# Heart proteome of tafazzin-deficient Barth syndrome model mice, untreated or given ebselen

Barth syndrome is an X-linked cardiomyopathy caused by loss of tafazzin, the acyltransferase that remodels the mitochondrial lipid cardiolipin. Hearts were taken from wild-type mice and from tafazzin-deficient mice that received either solvent or ebselen. Ebselen is an organoselenium compound known for antioxidant activity; in a drug screen it improved respiratory growth of a yeast Barth syndrome model, and it has also been tested in human trials. The study found that this rescue does not depend on its antioxidant activity or on inositol monophosphatase inhibition, and linked it instead to reduced cytosolic translation and stimulation of the Krebs cycle.

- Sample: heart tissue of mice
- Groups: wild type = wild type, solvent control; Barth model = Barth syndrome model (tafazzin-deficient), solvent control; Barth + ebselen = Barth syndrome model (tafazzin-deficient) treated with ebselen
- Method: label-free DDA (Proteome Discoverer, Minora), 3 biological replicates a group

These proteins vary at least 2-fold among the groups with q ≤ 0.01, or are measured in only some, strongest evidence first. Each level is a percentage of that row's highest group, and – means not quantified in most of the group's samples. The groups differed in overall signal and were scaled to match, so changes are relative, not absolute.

- Niban1, Protein Niban 1 | wild type = <1, Barth model = 88, Barth + ebselen = 100
- Map1a, Microtubule-associated protein 1A | wild type = 2, Barth model = 79, Barth + ebselen = 100
- Maob, Amine oxidase [flavin-containing] B | wild type = 100, Barth model = 9, Barth + ebselen = <1
- Mthfd2, Bifunctional methylenetetrahydrofolate dehydrogenase/cyclohydrolase, mitochondrial | wild type = 3, Barth model = 100, Barth + ebselen = 93
- Hhatl, Protein-cysteine N-palmitoyltransferase HHAT-like protein | wild type = 100, Barth model = 8, Barth + ebselen = <1
- Rtn4, Reticulon-4 | wild type = 5, Barth model = 61, Barth + ebselen = 100
- Enah, Protein enabled homolog | wild type = 5, Barth model = 55, Barth + ebselen = 100
- Aldh18a1, Delta-1-pyrroline-5-carboxylate synthase | wild type = 4, Barth model = 100, Barth + ebselen = 35
- Slc3a2, Amino acid transporter heavy chain SLC3A2 | wild type = 3, Barth model = 82, Barth + ebselen = 100
- Ogdhl, oxoglutarate dehydrogenase (succinyl-transferring) | wild type = 100, Barth model = 13, Barth + ebselen = 3
- Yars1, Tyrosine--tRNA ligase, cytoplasmic | wild type = 9, Barth model = 100, Barth + ebselen = 95
- Sars1, Serine--tRNA ligase, cytoplasmic | wild type = 4, Barth model = 100, Barth + ebselen = 86
- Tmem65, Transmembrane protein 65 | wild type = 100, Barth model = 16, Barth + ebselen = 5
- Itga5, Integrin alpha-5 | wild type = 8, Barth model = 55, Barth + ebselen = 100
- Map1b, Microtubule-associated protein 1B | wild type = 6, Barth model = 52, Barth + ebselen = 100
- Aldh1l2, Mitochondrial 10-formyltetrahydrofolate dehydrogenase | wild type = 5, Barth model = 100, Barth + ebselen = 60
- Chchd6, MICOS complex subunit Mic25 | wild type = 9, Barth model = 74, Barth + ebselen = 100
- Maoa, Amine oxidase [flavin-containing] A | wild type = 9, Barth model = 100, Barth + ebselen = 69
- Nars1, Asparagine--tRNA ligase, cytoplasmic | wild type = 7, Barth model = 100, Barth + ebselen = 97
- Gars1, Glycine--tRNA ligase | wild type = 6, Barth model = 100, Barth + ebselen = 60
- Ankrd1, Ankyrin repeat domain-containing protein 1 | wild type = 6, Barth model = 98, Barth + ebselen = 100
- Aldh1b1, Aldehyde dehydrogenase X, mitochondrial | wild type = 8, Barth model = 100, Barth + ebselen = 79
- Shmt2, Serine hydroxymethyltransferase, mitochondrial | wild type = 6, Barth model = 100, Barth + ebselen = 74
- Uchl1, Ubiquitin carboxyl-terminal hydrolase isozyme L1 | wild type = 12, Barth model = 78, Barth + ebselen = 100
- Ndufb2, NADH dehydrogenase [ubiquinone] 1 beta subcomplex subunit 2, mitochondrial | wild type = 100, Barth model = 16, Barth + ebselen = 8
- Cyb5r1, NADH-cytochrome b5 reductase 1 | wild type = 7, Barth model = 100, Barth + ebselen = 64
- Ptgds, Prostaglandin-H2 D-isomerase | wild type = 100, Barth model = 6, Barth + ebselen = –
- Nt5e, 5'-nucleotidase | wild type = 8, Barth model = 97, Barth + ebselen = 100
- Klc2, Kinesin light chain 2 | wild type = 8, Barth model = 51, Barth + ebselen = 100
- Myh7, Myosin-7 | wild type = 11, Barth model = 87, Barth + ebselen = 100
- Cars1, Cysteine--tRNA ligase, cytoplasmic | wild type = 6, Barth model = 100, Barth + ebselen = 88
- Eef1a1, Elongation factor 1-alpha 1 | wild type = 13, Barth model = 100, Barth + ebselen = 82
- Dhrs7c, Dehydrogenase/reductase SDR family member 7C | wild type = 100, Barth model = 7, Barth + ebselen = –
- Eno3, Beta-enolase | wild type = 100, Barth model = 17, Barth + ebselen = 11
- Bpgm, Bisphosphoglycerate mutase | wild type = 100, Barth model = 32, Barth + ebselen = 7
- Lyrm9, LYR motif-containing protein 9 | wild type = 10, Barth model = 59, Barth + ebselen = 100
- Synpo2l, Synaptopodin 2-like protein | wild type = 15, Barth model = 81, Barth + ebselen = 100
- Clu, Clusterin | wild type = 100, Barth model = 60, Barth + ebselen = 14
- Coq8a, Atypical kinase COQ8A, mitochondrial | wild type = 100, Barth model = 15, Barth + ebselen = 20
- Agl, Glycogen debranching enzyme | wild type = 100, Barth model = 22, Barth + ebselen = 11
- Rras, Ras-related protein R-Ras | wild type = 100, Barth model = 17, Barth + ebselen = 13
- Cspg4, Chondroitin sulfate proteoglycan 4 | wild type = 12, Barth model = 73, Barth + ebselen = 100
- Efhd2, EF-hand domain-containing protein D2 | wild type = 17, Barth model = 98, Barth + ebselen = 100
- Coq6, Ubiquinone biosynthesis monooxygenase COQ6, mitochondrial | wild type = 100, Barth model = 13, Barth + ebselen = 10
- Abcb8, Mitochondrial potassium channel ATP-binding subunit | wild type = 100, Barth model = 59, Barth + ebselen = 10
- Hrc, Histidine rich calcium binding protein | wild type = 100, Barth model = 17, Barth + ebselen = 21
- Scpep1, Retinoid-inducible serine carboxypeptidase | wild type = 12, Barth model = 48, Barth + ebselen = 100
- Bax, Apoptosis regulator BAX | wild type = 12, Barth model = 52, Barth + ebselen = 100
- Lonp1, Lon protease homolog, mitochondrial | wild type = 19, Barth model = 100, Barth + ebselen = 88
- Art1, GPI-linked NAD(P)(+)--arginine ADP-ribosyltransferase 1 | wild type = 100, Barth model = 23, Barth + ebselen = 9
- Coq3, Ubiquinone biosynthesis O-methyltransferase, mitochondrial | wild type = 100, Barth model = 17, Barth + ebselen = 12
- Ldhb, L-lactate dehydrogenase B chain | wild type = 100, Barth model = 39, Barth + ebselen = 18
- Pck2, Phosphoenolpyruvate carboxykinase [GTP], mitochondrial | wild type = 17, Barth model = 98, Barth + ebselen = 100
- Mtnd4, NADH-ubiquinone oxidoreductase chain 4 | wild type = 100, Barth model = 36, Barth + ebselen = 11
- Ybx3, Y-box-binding protein 3 | wild type = 16, Barth model = 74, Barth + ebselen = 100
- Bcl2l1, Bcl-2-like protein 1 | wild type = 16, Barth model = 74, Barth + ebselen = 100
- Tmem256, Transmembrane protein 256 | wild type = 100, Barth model = 56, Barth + ebselen = 13
- Chchd7, Coiled-coil-helix-coiled-coil-helix domain-containing protein 7 | wild type = 100, Barth model = 33, Barth + ebselen = 11
- Bak1, Bcl-2 homologous antagonist/killer | wild type = 15, Barth model = 67, Barth + ebselen = 100
- Selenbp1, Methanethiol oxidase | wild type = 100, Barth model = 25, Barth + ebselen = 21
- Pfkm, ATP-dependent 6-phosphofructokinase, muscle type | wild type = 100, Barth model = 32, Barth + ebselen = 14
- Hax1, HCLS1-associated protein X-1 | wild type = 14, Barth model = 100, Barth + ebselen = 83
- Lcp1, Plastin-2 | wild type = 18, Barth model = 66, Barth + ebselen = 100
- Sdhc, Succinate dehydrogenase cytochrome b560 subunit, mitochondrial | wild type = 100, Barth model = 47, Barth + ebselen = 18
- Hnrnpa0, Heterogeneous nuclear ribonucleoprotein A0 | wild type = 12, Barth model = 56, Barth + ebselen = 100
- Mb, Myoglobin | wild type = 100, Barth model = 24, Barth + ebselen = 19
- Akr1b1, Aldo-keto reductase family 1 member B1 | wild type = 100, Barth model = 30, Barth + ebselen = 19
- Coq4, Ubiquinone biosynthesis protein COQ4 homolog, mitochondrial | wild type = 18, Barth model = 71, Barth + ebselen = 100
- Comt, Catechol O-methyltransferase | wild type = 16, Barth model = 66, Barth + ebselen = 100
- Ivd, Isovaleryl-CoA dehydrogenase, mitochondrial | wild type = 100, Barth model = 35, Barth + ebselen = 18
- Rexo2, Oligoribonuclease, mitochondrial | wild type = 24, Barth model = 84, Barth + ebselen = 100
- Golga3, Golgin subfamily A member 3 | wild type = 20, Barth model = 84, Barth + ebselen = 100
- Optn, Optineurin | wild type = 21, Barth model = 83, Barth + ebselen = 100
- Stam, Signal transducing adapter molecule 1 | wild type = 18, Barth model = 66, Barth + ebselen = 100
- Mtnd1, NADH-ubiquinone oxidoreductase chain 1 | wild type = 100, Barth model = 36, Barth + ebselen = 17
- Mt-Cyb, Cytochrome b | wild type = 100, Barth model = 42, Barth + ebselen = 21
- Gstk1, Glutathione S-transferase kappa 1 | wild type = 100, Barth model = 35, Barth + ebselen = 21
- Mtco1, Cytochrome c oxidase subunit 1 | wild type = 100, Barth model = 38, Barth + ebselen = 17
- Vldlr, Very low-density lipoprotein receptor | wild type = 100, Barth model = 22, Barth + ebselen = 25
- Serpina1e, Alpha-1-antitrypsin 1-5 | wild type = 100, Barth model = 64, Barth + ebselen = 23
- Pgrmc2, Membrane-associated progesterone receptor component 2 | wild type = 23, Barth model = 65, Barth + ebselen = 100
- Pygm, Glycogen phosphorylase, muscle form | wild type = 100, Barth model = 31, Barth + ebselen = 24
- Mpc2, Mitochondrial pyruvate carrier 2 | wild type = 100, Barth model = 34, Barth + ebselen = 21
- Ahnak2, AHNAK nucleoprotein 2 | wild type = 23, Barth model = 63, Barth + ebselen = 100
- Sdha, Succinate dehydrogenase [ubiquinone] flavoprotein subunit, mitochondrial | wild type = 100, Barth model = 41, Barth + ebselen = 26
- Acaa2, 3-ketoacyl-CoA thiolase, mitochondrial | wild type = 100, Barth model = 32, Barth + ebselen = 29
- Card19, Caspase recruitment domain-containing protein 19 | wild type = 23, Barth model = 86, Barth + ebselen = 100
- Atp5mg, ATP synthase F(0) complex subunit g, mitochondrial | wild type = 100, Barth model = 45, Barth + ebselen = 23
- Ndufs2, NADH dehydrogenase [ubiquinone] iron-sulfur protein 2, mitochondrial | wild type = 100, Barth model = 43, Barth + ebselen = 22
- Ndufa10, NADH dehydrogenase [ubiquinone] 1 alpha subcomplex subunit 10, mitochondrial | wild type = 100, Barth model = 36, Barth + ebselen = 22
- Cox7a1, Cytochrome c oxidase subunit 7A1, mitochondrial | wild type = 100, Barth model = 40, Barth + ebselen = 25
- Acsl1, Long-chain-fatty-acid--CoA ligase 1 | wild type = 100, Barth model = 40, Barth + ebselen = 28
- Ccdc22, Coiled-coil domain-containing protein 22 | wild type = 25, Barth model = 100, Barth + ebselen = 98
- Fahd2a, Oxaloacetate tautomerase Fahd2a, mitochondrial | wild type = 100, Barth model = 56, Barth + ebselen = 21
- Msrb2, Methionine-R-sulfoxide reductase B2, mitochondrial | wild type = 100, Barth model = 28, Barth + ebselen = 32
- Ndufa5, NADH dehydrogenase [ubiquinone] 1 alpha subcomplex subunit 5 | wild type = 100, Barth model = 43, Barth + ebselen = 33
- Ndrg1, Protein NDRG1 | wild type = 26, Barth model = 78, Barth + ebselen = 100
- Ak1, Adenylate kinase isoenzyme 1 | wild type = 100, Barth model = 33, Barth + ebselen = 30
- Acadvl, Very long-chain specific acyl-CoA dehydrogenase, mitochondrial | wild type = 100, Barth model = 40, Barth + ebselen = 26
- Mdh1, Malate dehydrogenase, cytoplasmic | wild type = 100, Barth model = 50, Barth + ebselen = 27
- Atp2a2, Sarcoplasmic/endoplasmic reticulum calcium ATPase 2 | wild type = 100, Barth model = 50, Barth + ebselen = 28
- Hsp90aa1, Heat shock protein HSP 90-alpha | wild type = 29, Barth model = 100, Barth + ebselen = 76
- Ckm, Creatine kinase M-type | wild type = 100, Barth model = 35, Barth + ebselen = 31
- Gatd3, Glutamine amidotransferase-like class 1 domain-containing protein 3, mitochondrial | wild type = 100, Barth model = 38, Barth + ebselen = 34
- Hadh, Hydroxyacyl-coenzyme A dehydrogenase, mitochondrial | wild type = 100, Barth model = 41, Barth + ebselen = 28
- Slc25a11, Mitochondrial 2-oxoglutarate/malate carrier protein | wild type = 100, Barth model = 46, Barth + ebselen = 26
- Mccc2, Methylcrotonoyl-CoA carboxylase beta chain, mitochondrial | wild type = 100, Barth model = 35, Barth + ebselen = 28
- Slc25a3, Solute carrier family 25 member 3 | wild type = 100, Barth model = 54, Barth + ebselen = 29
- Ndufv1, NADH dehydrogenase [ubiquinone] flavoprotein 1, mitochondrial | wild type = 100, Barth model = 42, Barth + ebselen = 30
- Aldh6a1, Methylmalonate-semialdehyde/malonate-semialdehyde dehydrogenase [acylating], mitochondrial | wild type = 100, Barth model = 42, Barth + ebselen = 25
- Tubb2a, Tubulin beta-2A chain | wild type = 25, Barth model = 100, Barth + ebselen = 89
- Pln, Phospholamban | wild type = 100, Barth model = 28, Barth + ebselen = 29
- Ldha, L-lactate dehydrogenase A chain | wild type = 100, Barth model = 45, Barth + ebselen = 30
- Psmb4, Proteasome subunit beta type-4 | wild type = 100, Barth model = 46, Barth + ebselen = 30
- Ndufs7, NADH dehydrogenase [ubiquinone] iron-sulfur protein 7, mitochondrial | wild type = 100, Barth model = 35, Barth + ebselen = 30
- Hspd1, 60 kDa heat shock protein, mitochondrial | wild type = 36, Barth model = 89, Barth + ebselen = 100
- Ndufa11, NADH dehydrogenase [ubiquinone] 1 alpha subcomplex subunit 11 | wild type = 100, Barth model = 34, Barth + ebselen = 31
- Slc25a4, ADP/ATP translocase 1 | wild type = 100, Barth model = 47, Barth + ebselen = 31
- Macrod1, ADP-ribose glycohydrolase MACROD1 | wild type = 100, Barth model = 42, Barth + ebselen = 32
- Ckmt2, Creatine kinase S-type, mitochondrial | wild type = 100, Barth model = 45, Barth + ebselen = 33
- Plec, Plectin | wild type = 100, Barth model = 52, Barth + ebselen = 32
- Ndufa8, NADH dehydrogenase [ubiquinone] 1 alpha subcomplex subunit 8 | wild type = 100, Barth model = 50, Barth + ebselen = 35
- Ndufb9, NADH dehydrogenase [ubiquinone] 1 beta subcomplex subunit 9 | wild type = 100, Barth model = 41, Barth + ebselen = 34
- Gsto1, Glutathione S-transferase omega-1 | wild type = 36, Barth model = 100, Barth + ebselen = 95
- Cox6a2, Cytochrome c oxidase subunit 6A2, mitochondrial | wild type = 100, Barth model = 38, Barth + ebselen = 34
- Coq9, Ubiquinone biosynthesis protein COQ9, mitochondrial | wild type = 100, Barth model = 35, Barth + ebselen = 38
- Ndufv3, NADH dehydrogenase [ubiquinone] flavoprotein 3, mitochondrial | wild type = 100, Barth model = 42, Barth + ebselen = 34
- Ndufb1, NADH dehydrogenase [ubiquinone] 1 beta subcomplex subunit 1 | wild type = 100, Barth model = 35, Barth + ebselen = 35
- Casq2, Calsequestrin-2 | wild type = 100, Barth model = 39, Barth + ebselen = 37
- Etfdh, Electron transfer flavoprotein-ubiquinone oxidoreductase, mitochondrial | wild type = 100, Barth model = 42, Barth + ebselen = 32
- Ndufa6, NADH dehydrogenase [ubiquinone] 1 alpha subcomplex subunit 6 | wild type = 100, Barth model = 43, Barth + ebselen = 40
- Ddt, D-dopachrome decarboxylase | wild type = 100, Barth model = 55, Barth + ebselen = 33
- Hspa9, Stress-70 protein, mitochondrial | wild type = 39, Barth model = 93, Barth + ebselen = 100
- Nucb1, Nucleobindin-1 | wild type = 34, Barth model = 55, Barth + ebselen = 100
- Pkm, Pyruvate kinase PKM | wild type = 100, Barth model = 45, Barth + ebselen = 33
- Commd2, COMM domain-containing protein 2 | wild type = 100, Barth model = 51, Barth + ebselen = 35
- Ndufb10, NADH dehydrogenase [ubiquinone] 1 beta subcomplex subunit 10 | wild type = 100, Barth model = 36, Barth + ebselen = 46
- Coq7, NADPH-dependent 3-demethoxyubiquinone 3-hydroxylase, mitochondrial | wild type = 100, Barth model = 39, Barth + ebselen = 42
- Ndufa12, NADH dehydrogenase [ubiquinone] 1 alpha subcomplex subunit 12 | wild type = 100, Barth model = 43, Barth + ebselen = 41
- Slmap, Sarcolemmal membrane-associated protein | wild type = 40, Barth model = 100, Barth + ebselen = 99
- Ndufb7, NADH dehydrogenase [ubiquinone] 1 beta subcomplex subunit 7 | wild type = 100, Barth model = 45, Barth + ebselen = 39
- Ndufc2, NADH dehydrogenase [ubiquinone] 1 subunit C2 | wild type = 100, Barth model = 54, Barth + ebselen = 39
- Ndufb8, NADH dehydrogenase [ubiquinone] 1 beta subcomplex subunit 8, mitochondrial | wild type = 100, Barth model = 38, Barth + ebselen = 41
- Ndufs5, NADH dehydrogenase [ubiquinone] iron-sulfur protein 5 | wild type = 100, Barth model = 45, Barth + ebselen = 44
- Uqcc2, Ubiquinol-cytochrome c reductase complex assembly factor 2 | wild type = 38, Barth model = 85, Barth + ebselen = 100
- Pdlim5, PDZ and LIM domain protein 5 | wild type = 100, Barth model = 51, Barth + ebselen = 43
- Serpina1a, Alpha-1-antitrypsin 1-1 | wild type = 100, Barth model = 54, Barth + ebselen = 42
- Uqcrfs1, Cytochrome b-c1 complex subunit Rieske, mitochondrial | wild type = 100, Barth model = 52, Barth + ebselen = 41
- Cpt2, Carnitine O-palmitoyltransferase 2, mitochondrial | wild type = 100, Barth model = 43, Barth + ebselen = 41
- Ndufb6, NADH dehydrogenase [ubiquinone] 1 beta subcomplex subunit 6 | wild type = 100, Barth model = 49, Barth + ebselen = 45
- Acp2, Lysosomal acid phosphatase | wild type = –, Barth model = 49, Barth + ebselen = 100
- Ndufa2, NADH dehydrogenase [ubiquinone] 1 alpha subcomplex subunit 2 | wild type = 100, Barth model = 47, Barth + ebselen = 51

The tafazzin-deficient hearts have much higher levels of enzymes that the stress-activated transcription factor ATF4 induces, covering amino-acid and one-carbon metabolism (Mthfd2, Aldh18a1, Shmt2, Aldh1l2, Slc3a2) and cytoplasmic tRNA synthetases. This pattern is typical of an integrated stress response to mitochondrial dysfunction. Cardiac stress markers such as Ankrd1 and Myh7 also rise, whereas several respiratory chain and mitochondrial proteins (Ndufb2, Ndufc2, Mtco1, Coq9, Ogdhl) are highest in wild-type hearts.